Title: Serum polar metabolites (HILIC negative mode) in adult male mice after maternal and postweaning high-fat diet

Dams in this maternal obesity model received a high-fat or control diet during gestation, and in some groups through lactation. Their male offspring were then kept on control or high-fat diet, and serum was sampled at 11–12 weeks of age. The broader work concerns developmental programming of liver macrophages and fatty liver disease.

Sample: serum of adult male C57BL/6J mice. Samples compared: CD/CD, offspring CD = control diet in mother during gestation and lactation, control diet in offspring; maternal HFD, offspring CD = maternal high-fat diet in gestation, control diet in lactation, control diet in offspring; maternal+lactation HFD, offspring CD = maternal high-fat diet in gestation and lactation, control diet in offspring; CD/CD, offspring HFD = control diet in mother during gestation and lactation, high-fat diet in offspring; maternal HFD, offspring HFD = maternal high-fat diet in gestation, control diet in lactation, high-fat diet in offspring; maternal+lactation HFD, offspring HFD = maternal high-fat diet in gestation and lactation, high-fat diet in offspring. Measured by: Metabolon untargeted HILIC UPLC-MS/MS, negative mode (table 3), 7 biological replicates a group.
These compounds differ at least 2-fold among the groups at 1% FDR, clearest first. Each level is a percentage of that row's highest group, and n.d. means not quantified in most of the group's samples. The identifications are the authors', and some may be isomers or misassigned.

3-Ureidoisobutyric acid: CD/CD, offspring CD = 85, maternal HFD, offspring CD = 24, maternal+lactation HFD, offspring CD = 100, CD/CD, offspring HFD = 27, maternal HFD, offspring HFD = 26, maternal+lactation HFD, offspring HFD = 48; Glycerophosphoglycerol: CD/CD, offspring CD = 98, maternal HFD, offspring CD = 86, maternal+lactation HFD, offspring CD = 100, CD/CD, offspring HFD = 60, maternal HFD, offspring HFD = 35, maternal+lactation HFD, offspring HFD = 46; 2S,3R-Dihydroxybutyric acid: CD/CD, offspring CD = 50, maternal HFD, offspring CD = 40, maternal+lactation HFD, offspring CD = 66, CD/CD, offspring HFD = 93, maternal HFD, offspring HFD = 80, maternal+lactation HFD, offspring HFD = 100; Gulonic acid (tentative): CD/CD, offspring CD = 90, maternal HFD, offspring CD = 66, maternal+lactation HFD, offspring CD = 42, CD/CD, offspring HFD = 94, maternal HFD, offspring HFD = 100, maternal+lactation HFD, offspring HFD = 81; Mannose: CD/CD, offspring CD = 45, maternal HFD, offspring CD = 84, maternal+lactation HFD, offspring CD = 49, CD/CD, offspring HFD = 100, maternal HFD, offspring HFD = 83, maternal+lactation HFD, offspring HFD = 90.

Glycerophosphoglycerol is lower in offspring fed high-fat diet, and 2,3-dihydroxybutyric acid is higher.